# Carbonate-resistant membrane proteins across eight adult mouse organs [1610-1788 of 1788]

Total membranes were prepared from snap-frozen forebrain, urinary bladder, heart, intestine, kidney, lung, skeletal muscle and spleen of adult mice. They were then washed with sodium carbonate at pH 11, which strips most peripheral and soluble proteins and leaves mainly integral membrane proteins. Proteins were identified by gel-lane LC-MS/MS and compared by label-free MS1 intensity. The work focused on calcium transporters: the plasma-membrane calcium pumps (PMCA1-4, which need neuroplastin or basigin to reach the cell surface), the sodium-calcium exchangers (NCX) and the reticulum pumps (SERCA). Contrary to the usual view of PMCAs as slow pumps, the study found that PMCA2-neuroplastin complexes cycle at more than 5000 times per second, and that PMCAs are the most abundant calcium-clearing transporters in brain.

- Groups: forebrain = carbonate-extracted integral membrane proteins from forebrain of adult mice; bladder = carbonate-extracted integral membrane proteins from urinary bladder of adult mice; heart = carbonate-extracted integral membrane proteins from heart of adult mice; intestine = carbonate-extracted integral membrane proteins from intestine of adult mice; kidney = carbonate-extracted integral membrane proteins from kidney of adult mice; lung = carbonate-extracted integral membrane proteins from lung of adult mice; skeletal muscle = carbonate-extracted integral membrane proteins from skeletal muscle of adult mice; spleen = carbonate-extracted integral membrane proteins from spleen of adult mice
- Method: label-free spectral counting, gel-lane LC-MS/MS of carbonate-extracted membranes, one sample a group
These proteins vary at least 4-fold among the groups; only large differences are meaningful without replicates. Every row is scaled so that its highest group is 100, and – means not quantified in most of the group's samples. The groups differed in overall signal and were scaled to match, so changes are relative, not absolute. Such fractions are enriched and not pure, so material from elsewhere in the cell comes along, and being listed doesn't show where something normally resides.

gene,protein name,forebrain,bladder,heart,intestine,kidney,lung,skeletal muscle,spleen
Tecrl,"Trans-2,3-enoyl-CoA reductase-like",–,–,100,–,–,–,–,8
Dhrs4,Dehydrogenase/reductase SDR family member 4,–,64,100,38,75,23,15,17
Mtatp6,ATP synthase F(0) complex subunit a,–,9,100,9,38,8,30,–
Dynll1,"Dynein light chain 1, cytoplasmic",100,19,–,10,10,40,15,9
Rufy3,Protein RUFY3,100,9,–,–,20,–,–,–
Ap1b1,AP-1 complex subunit beta-1,100,85,–,20,68,81,–,78
Mrpl12,Large ribosomal subunit protein bL12m,100,47,15,29,20,32,93,17
Hspa2,Heat shock-related 70 kDa protein 2,100,85,–,20,10,24,15,9
Psmc2,26S proteasome regulatory subunit 7,100,94,15,29,29,73,15,43
Napg,Gamma-soluble NSF attachment protein,100,9,–,–,39,40,–,17
Clmn,Calmin,100,–,–,–,20,–,–,–
Lin7a,Protein lin-7 homolog A,100,19,–,10,29,–,–,–
Dpysl3,Dihydropyrimidinase-related protein 3,100,94,–,–,–,32,–,9
Rftn2,Raftlin-2,100,–,–,–,–,8,–,–
Syngr3,Synaptogyrin-3,100,9,–,–,–,–,–,–
Hpca,Neuron-specific calcium-binding protein hippocalcin,100,9,–,–,–,16,–,–
Ptpn5,Tyrosine-protein phosphatase non-receptor type 5,100,9,30,10,20,8,15,9
Cenpv,Centromere protein V,100,47,–,59,–,8,15,52
Zdhhc5,Palmitoyltransferase ZDHHC5,100,9,–,39,–,8,15,17
Nectin1,Nectin-1,100,–,–,–,10,–,–,–
Pi4k2b,Phosphatidylinositol 4-kinase type 2-beta,–,–,15,100,–,91,–,9
Scrib,Protein scribble homolog,11,58,–,100,20,66,–,35
Numb,Protein numb homolog,11,–,–,100,–,33,–,44
Abcd4,Lysosomal cobalamin transporter ABCD4,–,10,–,100,70,16,16,–
Emc8,ER membrane protein complex subunit 8,57,58,15,100,99,66,16,62
Tmcc1,Transmembrane and coiled-coil domains protein 1,34,–,15,100,–,8,79,9
Nfxl1,"Nuclear transcription factor, X-box binding-like 1",–,10,–,100,–,–,–,35
Lpar1,Lysophosphatidic acid receptor 1,34,86,–,100,–,16,31,71
Nectin2,Nectin-2,–,10,15,100,30,41,–,44
Ncstn,Nicastrin,68,58,60,100,89,66,16,97
Hsd17b7,3-keto-steroid reductase/17-beta-hydroxysteroid dehydrogenase 7,11,96,30,100,70,16,31,–
Cldn3,Claudin-3,–,–,–,100,10,16,–,–
Slc26a3,Chloride anion exchanger,–,–,–,100,–,–,–,9
Tmc4,Voltage-gated chloride channel TMC4,–,–,–,100,–,25,–,–
Tex264,Testis-expressed protein 264 homolog,11,77,–,100,89,33,31,26
Ergic3,Endoplasmic reticulum-Golgi intermediate compartment protein 3,34,38,15,100,50,49,31,71
Sec23a,Protein transport protein Sec23A,11,58,–,100,–,58,–,62
Ap1g1,AP-1 complex subunit gamma-1,34,86,–,100,20,66,16,53
Atp6ap2,Renin receptor,68,10,–,100,30,16,–,9
Cd151,CD151 antigen,23,77,60,100,70,74,79,44
Eci3,"Enoyl-CoA delta isomerase 3, peroxisomal",–,10,15,–,100,8,–,9
Tmem19,Transmembrane protein 19,11,19,–,80,100,33,–,36
Rdh10,Retinol dehydrogenase 10,–,19,–,30,100,50,–,9
Gatm,"Glycine amidinotransferase, mitochondrial",11,–,–,–,100,–,16,9
Slc25a19,Mitochondrial thiamine pyrophosphate carrier,34,10,15,10,100,17,16,44
Ahcy,Adenosylhomocysteinase,23,48,–,20,100,50,32,71
Pkd2,Polycystin-2,–,10,–,–,100,33,–,–
Slc6a6,Sodium- and chloride-dependent taurine transporter,23,10,–,60,100,8,–,9
Slc15a2,Solute carrier family 15 member 2,–,–,–,–,100,–,–,9
Pisd,"Phosphatidylserine decarboxylase proenzyme, mitochondrial",68,29,76,70,100,25,–,27
Cryzl2,Quinone oxidoreductase-like protein 2,–,10,–,–,100,–,–,–
Mmut,"Methylmalonyl-CoA mutase, mitochondrial",34,68,15,–,100,25,95,–
Slc6a13,Sodium- and chloride-dependent GABA transporter 2,–,–,–,10,100,–,–,–
Q91V76,Ester hydrolase C11orf54 homolog,–,10,–,10,100,–,–,–
Rmnd1,Required for meiotic nuclear division protein 1 homolog,91,19,45,20,100,17,79,71
Ceacam1,Cell adhesion molecule CEACAM1,–,29,15,91,40,100,–,45
Prep,Prolyl endopeptidase,11,29,–,–,–,100,–,45
Atp7b,Copper-transporting ATPase 2,–,–,–,51,–,100,–,9
Abcg1,ATP-binding cassette sub-family G member 1,23,–,–,–,–,100,–,80
Stat3,Signal transducer and activator of transcription 3,–,29,–,20,–,100,–,98
Sh3glb1,Endophilin-B1,11,10,–,–,–,100,–,18
Arhgdia,Rho GDP-dissociation inhibitor 1,80,49,–,20,20,100,–,63
Lyve1,Lymphatic vessel endothelial hyaluronic acid receptor 1,–,10,15,10,–,100,48,–
Rab27a,Ras-related protein Rab-27A,–,39,15,30,40,100,16,36
Atp11b,Phospholipid-transporting ATPase IF,23,20,–,82,72,25,16,100
Vps4b,Vacuolar protein sorting-associated protein 4B,–,20,–,72,10,25,–,100
Tmtc3,Protein O-mannosyl-transferase TMTC3,–,89,16,93,82,85,–,100
Cd44,CD44 antigen,12,20,16,21,–,34,16,100
Sytl4,Synaptotagmin-like protein 4,–,10,16,–,–,42,–,100
Cd5,T-cell surface glycoprotein CD5,–,–,–,–,–,8,–,100
Capza2,F-actin-capping protein subunit alpha-2,70,69,16,10,20,76,49,100
Rpl30,Large ribosomal subunit protein eL30,–,59,–,31,20,17,–,100
Arhgap17,Rho GTPase-activating protein 17,12,10,–,10,–,17,16,100
Arhgap45,Rho GTPase-activating protein 45,–,–,–,–,–,17,–,100
Cd4,T-cell surface glycoprotein CD4,–,–,–,10,–,–,–,100
Tomm34,Mitochondrial import receptor subunit TOM34,–,–,–,–,–,8,–,100
Fcgr2,Low affinity immunoglobulin gamma Fc region receptor II,–,10,16,21,41,34,49,100
Itga9,Integrin alpha-9,–,69,–,21,–,42,–,100
Tomm40l,Mitochondrial import receptor subunit TOM40B,93,49,93,10,10,34,16,100
Sting1,Stimulator of interferon genes protein,–,10,–,41,–,25,–,100
Slc7a1,High affinity cationic amino acid transporter 1,23,–,–,82,–,–,–,100
Cd79a,B-cell antigen receptor complex-associated protein alpha chain,–,–,–,–,–,17,–,100
H1-5,Histone H1.5,–,–,–,31,–,8,–,100
Cad,Multifunctional protein CAD,–,40,–,10,–,–,–,100
Rab25,Ras-related protein Rab-25,–,100,–,94,10,43,–,–
Akr1b10,aldose reductase,35,100,16,–,–,34,49,37
Txndc5,Thioredoxin domain-containing protein 5,–,100,–,–,72,51,–,9
Tgfb1i1,Transforming growth factor beta-1-induced transcript 1 protein,–,100,–,10,–,34,–,28
Tubb6,Tubulin beta-6 chain,–,100,–,21,–,–,–,–
Ikbip,Inhibitor of nuclear factor kappa-B kinase-interacting protein,–,100,16,31,–,51,–,46
Bag2,BAG family molecular chaperone regulator 2,–,100,94,31,10,43,16,18
Esd,S-formylglutathione hydrolase,24,100,–,31,41,51,–,37
Emc3,ER membrane protein complex subunit 3,72,31,16,95,95,44,100,56
Bnip3,BCL2/adenovirus E1B 19 kDa protein-interacting protein 3,12,10,48,–,21,9,100,–
Hibch,"3-hydroxyisobutyryl-CoA hydrolase, mitochondrial",72,51,64,–,11,17,100,9
Park7,Parkinson disease protein 7 homolog,48,61,16,–,21,35,100,47
Eepd1,Endonuclease/exonuclease/phosphatase family domain-containing protein 1,12,–,–,21,–,–,100,–
Derl1,Derlin-1,12,71,32,95,74,61,100,65
Sec61a2,Protein transport protein Sec61 subunit alpha isoform 2,72,10,32,21,11,9,100,9
Tmem109,Voltage-gated monoatomic cation channel TMEM109,24,81,80,64,74,61,100,56
Bpnt2,"Golgi-resident adenosine 3',5'-bisphosphate 3'-phosphatase",48,41,16,95,74,35,100,19
Ces1c,Carboxylesterase 1C,–,32,17,–,–,100,17,10
Tpd52l2,Tumor protein D54,12,64,33,55,22,100,35,29
Dock1,Dedicator of cytokinesis protein 1,–,21,17,11,–,100,–,10
Plscr3,Phospholipid scramblase 3,37,95,17,33,22,100,35,58
Cgn,Cingulin,–,–,–,–,22,100,–,–
Wars1,"Tryptophan--tRNA ligase, cytoplasmic",12,21,–,–,–,100,–,29
Ngp,Neutrophilic granule protein,–,–,17,–,–,100,–,97
Eml1,Echinoderm microtubule-associated protein-like 1,–,64,–,–,–,100,17,–
Tmcc3,Transmembrane and coiled-coil domain protein 3,–,42,17,99,–,100,–,58
Ddah2,Putative hydrolase DDAH2,50,42,17,–,11,100,35,10
C1qbp,"Complement component 1 Q subcomponent-binding protein, mitochondrial",100,64,83,33,44,27,70,20
Mapre2,Microtubule-associated protein RP/EB family member 2,100,–,–,–,–,9,–,–
Rab6b,Ras-related protein Rab-6B,100,–,–,–,11,27,–,10
Tspan7,Tetraspanin-7,100,11,17,11,–,73,–,10
Ykt6,Synaptobrevin homolog YKT6,100,11,–,99,33,9,–,10
Pomgnt2,"Protein O-linked-mannose beta-1,4-N-acetylglucosaminyltransferase 2",100,–,–,–,–,9,70,–
Fahd2a,"Oxaloacetate tautomerase Fahd2a, mitochondrial",100,11,–,–,11,–,–,–
Kcnb1,Potassium voltage-gated channel subfamily B member 1,100,–,–,–,–,9,–,–
Clcn3,H(+)/Cl(-) exchange transporter 3,100,11,17,33,55,9,17,10
Itfg1,T-cell immunomodulatory protein,100,32,–,99,55,9,–,20
Rcn2,Reticulocalbin-2,100,74,–,11,33,36,17,–
Slc22a23,Solute carrier family 22 member 23,100,–,–,–,11,36,–,10
Hsph1,Heat shock protein 105 kDa,100,–,–,–,–,18,–,–
Rasgrf2,Ras-specific guanine nucleotide-releasing factor 2,100,11,–,–,–,–,–,–
Stx16,Syntaxin-16,100,42,–,66,44,27,17,39
Add2,Beta-adducin,100,–,33,–,–,64,–,10
Lmbrd2,G-protein coupled receptor-associated protein LMBRD2,100,–,–,44,88,9,–,49
Map7d1,MAP7 domain-containing protein 1,100,53,–,–,–,91,17,59
Rab23,Ras-related protein Rab-23,100,–,–,–,–,9,–,–
Vti1a,Vesicle transport through interaction with t-SNAREs homolog 1A,100,11,–,55,22,45,–,29
Rhag,Ammonium transporter Rh type A,–,–,100,–,11,91,17,78
Micos10,MICOS complex subunit Mic10,13,11,100,22,77,18,17,20
Acot13,Acyl-coenzyme A thioesterase 13,38,21,100,22,44,18,52,–
Oma1,"Metalloendopeptidase OMA1, mitochondrial",–,11,100,22,33,18,17,29
Acad12,"Acyl-Coenzyme A dehydrogenase family, member 12",–,42,100,–,44,18,87,–
Ndufb2,"NADH dehydrogenase [ubiquinone] 1 beta subcomplex subunit 2, mitochondrial",25,11,100,22,22,18,52,20
Smim20,Small integral membrane protein 20,13,–,100,11,33,–,35,20
Ly6c1,Lymphocyte antigen 6C1,13,53,100,33,66,36,52,39
Tmed3,Transmembrane emp24 domain-containing protein 3,–,96,17,100,22,55,–,78
Sdf2l1,Stromal cell-derived factor 2-like protein 1,13,11,–,100,33,9,–,20
Tmem165,Putative divalent cation/proton antiporter TMEM165,13,32,17,100,33,46,–,69
Spryd7,SPRY domain-containing protein 7,63,32,17,100,22,27,17,29
Cybc1,Cytochrome b-245 chaperone 1,–,85,33,100,22,73,35,98
Selenoi,Ethanolaminephosphotransferase 1,25,43,–,100,22,37,17,20
Mtus1,Microtubule-associated tumor suppressor 1 homolog,–,11,33,100,–,–,–,–
Cldn7,Claudin-7,–,–,–,100,11,–,–,–
Ubac2,Ubiquitin-associated domain-containing protein 2,–,11,–,100,33,9,–,20
D17h6s53e,Uncharacterized protein C6orf47 homolog,–,32,–,100,–,9,–,20
Tpd52,Tumor protein D52,–,21,–,100,11,9,17,39
Ptp4a2,Protein tyrosine phosphatase type IVA 2,25,21,–,100,11,27,–,69
Myo18a,Unconventional myosin-XVIIIa,75,–,–,100,88,18,–,49
Tpcn1,Two pore calcium channel protein 1,–,32,–,45,100,37,–,10
Sgpp1,Sphingosine-1-phosphate phosphatase 1,–,32,–,45,100,28,18,49
Pacsin2,Protein kinase C and casein kinase substrate in neurons protein 2,13,43,34,–,100,55,–,–
Bpnt1,"3'(2'),5'-bisphosphate nucleotidase 1",38,54,–,67,100,18,–,10
Exoc3l2,Exocyst complex component 3-like 2,–,–,–,–,100,–,–,10
gag-pol,Putative gag-pol protein,–,–,–,78,100,–,18,30
Slc29a3,Equilibrative nucleoside transporter 3,–,–,–,11,100,–,–,69
Erp29,Endoplasmic reticulum resident protein 29,51,21,–,–,100,28,–,–
Slc35a3,UDP-N-acetylglucosamine transporter,–,–,–,56,100,9,–,20
Gpx3,Glutathione peroxidase 3,–,11,17,–,100,46,18,–
Tmem175,Endosomal/lysosomal proton channel TMEM175,13,32,–,22,100,37,–,49
Nme3,Nucleoside diphosphate kinase 3,13,64,34,–,100,83,–,–
Pttg1ip,Pituitary tumor-transforming gene 1 protein-interacting protein,13,75,17,67,100,74,18,79
Ogfod3,2-oxoglutarate and iron-dependent oxygenase domain-containing protein 3,–,–,–,78,100,28,–,20
Serbp1,SERPINE1 mRNA-binding protein 1,13,22,–,11,–,28,–,100
U2af1,Splicing factor U2AF 35 kDa subunit,–,11,–,11,–,–,–,100
Arhgap30,Rho GTPase-activating protein 30,13,–,–,–,–,9,–,100
Slc1a5,Neutral amino acid transporter B(0),–,65,17,79,11,56,71,100
H2-Q7,"H-2 class I histocompatibility antigen, Q7 alpha chain",–,–,–,11,–,37,–,100
H1-1,Histone H1.1,–,–,–,11,–,–,–,100
Rps23,Small ribosomal subunit protein uS12,51,44,–,34,23,28,36,100
Parp1,Poly [ADP-ribose] polymerase 1,–,–,–,11,–,–,–,100
Cd68,Macrosialin,–,22,–,23,–,28,–,100
Rac2,Ras-related C3 botulinum toxin substrate 2,–,–,17,57,–,65,–,100
Vamp8,Vesicle-associated membrane protein 8,–,76,51,45,90,93,18,100
H2-DMb2,"Histocompatibility 2, class II, locus Mb2",–,11,–,45,–,65,–,100
Mertk,Tyrosine-protein kinase Mer,77,–,–,91,23,28,–,100